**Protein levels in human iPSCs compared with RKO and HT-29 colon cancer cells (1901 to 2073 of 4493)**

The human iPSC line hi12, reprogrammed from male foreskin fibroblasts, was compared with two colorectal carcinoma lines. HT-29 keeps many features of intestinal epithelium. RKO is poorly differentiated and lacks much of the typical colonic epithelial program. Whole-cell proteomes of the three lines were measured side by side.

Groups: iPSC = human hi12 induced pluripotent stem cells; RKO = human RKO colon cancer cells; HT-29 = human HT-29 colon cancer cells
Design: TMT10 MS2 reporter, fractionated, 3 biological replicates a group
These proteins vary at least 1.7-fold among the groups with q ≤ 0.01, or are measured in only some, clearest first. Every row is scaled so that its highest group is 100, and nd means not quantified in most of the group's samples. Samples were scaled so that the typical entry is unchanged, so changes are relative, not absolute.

HSF1: iPSC = 34, RKO = 100, HT-29 = 43; LYRM7: iPSC = 32, RKO = 30, HT-29 = 100; LRCH1: iPSC = 30, RKO = 76, HT-29 = 100; MTX2: iPSC = 100, RKO = 29, HT-29 = 86; TKT: iPSC = 100, RKO = 39, HT-29 = 91; PPA2: iPSC = 37, RKO = 100, HT-29 = 95; DHRS7: iPSC = 49, RKO = 100, HT-29 = 37; TERF2: iPSC = 37, RKO = 100, HT-29 = 78; NDUFS4: iPSC = 41, RKO = 100, HT-29 = 36; CALM3/CALM2/CALM1: iPSC = 45, RKO = 100, HT-29 = 34; C18orf32: iPSC = 100, RKO = 36, HT-29 = 92; MIS18A: iPSC = 100, RKO = 40, HT-29 = 37; CBFA2T2: iPSC = 100, RKO = 29, HT-29 = 59; TTC5: iPSC = 56, RKO = 100, HT-29 = 33; NDFIP2: iPSC = 28, RKO = 53, HT-29 = 100; ITGB5: iPSC = 92, RKO = 41, HT-29 = 100; TMX1: iPSC = 77, RKO = 100, HT-29 = 35; MSH3: iPSC = 100, RKO = 37, HT-29 = 95; SLK: iPSC = 40, RKO = 72, HT-29 = 100; ABCB6: iPSC = 100, RKO = 32, HT-29 = 63; ACYP1: iPSC = 35, RKO = 35, HT-29 = 100.
SLC25A29: iPSC = 100, RKO = 68, HT-29 = 33; ARHGEF12: iPSC = 33, RKO = 60, HT-29 = 100; PSME2: iPSC = 40, RKO = 100, HT-29 = 82; ZNF100: iPSC = 75, RKO = 100, HT-29 = 31; AXL: iPSC = 45, RKO = 100, HT-29 = 30; PFKFB2: iPSC = 79, RKO = 32, HT-29 = 100; ABRAXAS1: iPSC = 100, RKO = 58, HT-29 = 37; PPIA: iPSC = 48, RKO = 28, HT-29 = 100; MTHFD2: iPSC = 50, RKO = 100, HT-29 = 41; DDHD1: iPSC = 45, RKO = 100, HT-29 = 18; TMUB1: iPSC = 31, RKO = 97, HT-29 = 100; CFAP20: iPSC = 35, RKO = 100, HT-29 = 32; ARFRP1: iPSC = 43, RKO = 33, HT-29 = 100; CDC42EP5: iPSC = 29, RKO = 40, HT-29 = 100; PAXX: iPSC = 32, RKO = 100, HT-29 = 68; FOSB: iPSC = 31, RKO = 39, HT-29 = 100; CDK2: iPSC = 34, RKO = 100, HT-29 = 30; PLXNB2: iPSC = 41, RKO = 45, HT-29 = 100; ERO1A: iPSC = 34, RKO = 100, HT-29 = 37; ITPKA: iPSC = 27, RKO = 100, HT-29 = 35; EXOSC8: iPSC = 44, RKO = 100, HT-29 = 40.
IRF3: iPSC = 78, RKO = 33, HT-29 = 100; PGM1: iPSC = 65, RKO = 100, HT-29 = 41; MCM3: iPSC = 100, RKO = 41, HT-29 = 53; TXNDC5: iPSC = 41, RKO = 100, HT-29 = 55; CCDC61: iPSC = 99, RKO = 29, HT-29 = 100; ACSF2: iPSC = 41, RKO = 35, HT-29 = 100; SKA3: iPSC = 100, RKO = 57, HT-29 = 34; BCAP31: iPSC = 41, RKO = 79, HT-29 = 100; TMF1: iPSC = 41, RKO = 100, HT-29 = 60; SNAPIN: iPSC = 45, RKO = 100, HT-29 = 23; MGST1: iPSC = 60, RKO = 100, HT-29 = 29; ZBTB24: iPSC = 100, RKO = 98, HT-29 = 38; ATP11A: iPSC = 40, RKO = 34, HT-29 = 100; CEP83: iPSC = 62, RKO = 35, HT-29 = 100; CHMP4B: iPSC = 40, RKO = 60, HT-29 = 100; UNC119: iPSC = 46, RKO = 100, HT-29 = 23; CD47: iPSC = 36, RKO = 95, HT-29 = 100; SORT1: iPSC = 100, RKO = 39, HT-29 = 43; PWWP2A: iPSC = 100, RKO = 37, HT-29 = 61; PGM2: iPSC = 40, RKO = 100, HT-29 = 61; SLC38A9: iPSC = 100, RKO = 32, HT-29 = 51.
DAG1: iPSC = 100, RKO = 36, HT-29 = 51; UBA2: iPSC = 60, RKO = 34, HT-29 = 100; ARL2: iPSC = 100, RKO = 61, HT-29 = 32; PRDX2: iPSC = 38, RKO = 100, HT-29 = 39; N4BP2: iPSC = 100, RKO = 43, HT-29 = 36; USP15: iPSC = 39, RKO = 100, HT-29 = 41; AIDA: iPSC = 100, RKO = 33, HT-29 = 64; FAM111A: iPSC = 37, RKO = 75, HT-29 = 100; BIN1: iPSC = 50, RKO = 38, HT-29 = 100; ARRB1: iPSC = 29, RKO = 76, HT-29 = 100; GCLM: iPSC = 40, RKO = 95, HT-29 = 100; OSBPL8: iPSC = 41, RKO = 100, HT-29 = 48; PON2: iPSC = 28, RKO = 100, HT-29 = 71; ATP6V1C1: iPSC = 52, RKO = 100, HT-29 = 37; EML3: iPSC = 34, RKO = 100, HT-29 = 79; DCK: iPSC = 37, RKO = 100, HT-29 = 56; CDC7: iPSC = 100, RKO = 51, HT-29 = 35; MSH6: iPSC = 100, RKO = 48, HT-29 = 42; ACADSB: iPSC = 33, RKO = 100, HT-29 = 27; GK/GK3: iPSC = 89, RKO = 100, HT-29 = 27; CYB5R1: iPSC = 25, RKO = 100, HT-29 = 26.
FAM111B: iPSC = 41, RKO = 66, HT-29 = 100; ALG6: iPSC = 82, RKO = 100, HT-29 = 25; QNG1: iPSC = 38, RKO = 100, HT-29 = 55; SUN1: iPSC = 81, RKO = 37, HT-29 = 100; XPOT: iPSC = 51, RKO = 100, HT-29 = 34; HOMER1: iPSC = 100, RKO = 30, HT-29 = 68; IMPA1: iPSC = 38, RKO = 100, HT-29 = 67; PABIR1: iPSC = 38, RKO = 100, HT-29 = 26; CDR2L: iPSC = 100, RKO = 52, HT-29 = 24; PCK2: iPSC = 100, RKO = 41, HT-29 = 60; HMGCR: iPSC = 100, RKO = 38, HT-29 = 46; KIF3C: iPSC = 100, RKO = 59, HT-29 = 26; INTS14: iPSC = 27, RKO = 100, HT-29 = 31; RBM12B: iPSC = 68, RKO = 100, HT-29 = 38; DNAJC5: iPSC = 26, RKO = 100, HT-29 = 67; PTPRS: iPSC = 100, RKO = 31, HT-29 = 44; KRAS: iPSC = 81, RKO = 30, HT-29 = 100; H3-3A: iPSC = 100, RKO = 29, HT-29 = 46; PLXNA1: iPSC = 80, RKO = 38, HT-29 = 100; PARD6B: iPSC = 84, RKO = 33, HT-29 = 100; MMS19: iPSC = 51, RKO = 100, HT-29 = 31.
DOCK4: iPSC = 100, RKO = 69, HT-29 = 31; TMEM59: iPSC = 26, RKO = 27, HT-29 = 100; PGK1: iPSC = 42, RKO = 47, HT-29 = 100; TSC1: iPSC = 77, RKO = 100, HT-29 = 32; SEPTIN8: iPSC = 38, RKO = 66, HT-29 = 100; STK10: iPSC = 39, RKO = 100, HT-29 = 90; UBAP1: iPSC = 53, RKO = 100, HT-29 = 35; TOM1L2: iPSC = 29, RKO = 61, HT-29 = 100; CHST14: iPSC = 100, RKO = 64, HT-29 = 31; IPO11: iPSC = 69, RKO = 100, HT-29 = 38; EEF1AKMT2: iPSC = 100, RKO = 28, HT-29 = 73; CANT1: iPSC = 46, RKO = 36, HT-29 = 100; BCAP29: iPSC = 39, RKO = 100, HT-29 = 60; STRBP: iPSC = 51, RKO = 100, HT-29 = 41; NKRF: iPSC = 43, RKO = 100, HT-29 = 98; SEC16A: iPSC = 41, RKO = 100, HT-29 = 68; PDXDC1: iPSC = 69, RKO = 42, HT-29 = 100; ADGRE5: iPSC = 33, RKO = 70, HT-29 = 100; RAB11B: iPSC = 42, RKO = 37, HT-29 = 100; PCMT1: iPSC = 37, RKO = 100, HT-29 = 56; MAPRE2: iPSC = 100, RKO = 78, HT-29 = 36.
TBCD: iPSC = 100, RKO = 33, HT-29 = 44; PLK1: iPSC = 100, RKO = 39, HT-29 = 49; CABLES1: iPSC = 88, RKO = 23, HT-29 = 100; RAD54L2: iPSC = 100, RKO = 85, HT-29 = 37; RBPJ: iPSC = 96, RKO = 100, HT-29 = 39; NAPG: iPSC = 41, RKO = 49, HT-29 = 100; ERO1B: iPSC = 42, RKO = 100, HT-29 = 29; DYNC1I2: iPSC = 52, RKO = 100, HT-29 = 41; TBC1D10B: iPSC = 37, RKO = 100, HT-29 = 65; PFAS: iPSC = 100, RKO = 69, HT-29 = 42; BUB1B: iPSC = 100, RKO = 48, HT-29 = 42; MAPKAPK3: iPSC = 56, RKO = 100, HT-29 = 35; PFKP: iPSC = 79, RKO = 41, HT-29 = 100; DSTN: iPSC = 50, RKO = 42, HT-29 = 100; ATP2B1: iPSC = 42, RKO = 47, HT-29 = 100; CHMP6: iPSC = 49, RKO = 23, HT-29 = 100; TUBB: iPSC = 100, RKO = 41, HT-29 = 59; PPFIBP1: iPSC = 42, RKO = 100, HT-29 = 43; ANKRD11: iPSC = 60, RKO = 37, HT-29 = 100; CLDND1: iPSC = 67, RKO = 100, HT-29 = 24; SP3: iPSC = 53, RKO = 32, HT-29 = 100.
TELO2: iPSC = 79, RKO = 100, HT-29 = 36; ANKRD52: iPSC = 33, RKO = 100, HT-29 = 56; ADAM10: iPSC = 52, RKO = 41, HT-29 = 100; YTHDF1: iPSC = 64, RKO = 35, HT-29 = 100; GLTP: iPSC = 37, RKO = 100, HT-29 = 52; C6orf132: iPSC = 100, RKO = 36, HT-29 = 77; PHYH: iPSC = 100, RKO = 83, HT-29 = 35; CC2D1A: iPSC = 44, RKO = 100, HT-29 = 43; PTK7: iPSC = 100, RKO = 57, HT-29 = 42; BCAT2: iPSC = 37, RKO = 100, HT-29 = 52; ZNF687: iPSC = 100, RKO = 37, HT-29 = 67; ESD: iPSC = 40, RKO = 63, HT-29 = 100; RP2: iPSC = 38, RKO = 39, HT-29 = 100; AKR7L: iPSC = 35, RKO = 35, HT-29 = 100; GALM: iPSC = 54, RKO = 35, HT-29 = 100; PFDN5: iPSC = 39, RKO = 50, HT-29 = 100; LYRM4: iPSC = 34, RKO = 100, HT-29 = 45; SH3BGRL2: iPSC = 49, RKO = 32, HT-29 = 100; UBR2: iPSC = 69, RKO = 100, HT-29 = 37; FASTKD2: iPSC = 57, RKO = 100, HT-29 = 40; LAMB1: iPSC = 46, RKO = 42, HT-29 = 100.
TOP2A: iPSC = 100, RKO = 43, HT-29 = 49; MELTF: iPSC = 27, RKO = 100, HT-29 = 30; STMN2: iPSC = 100, RKO = 28, HT-29 = 40; CYRIB: iPSC = 42, RKO = 90, HT-29 = 100; STBD1: iPSC = 33, RKO = 100, HT-29 = 38.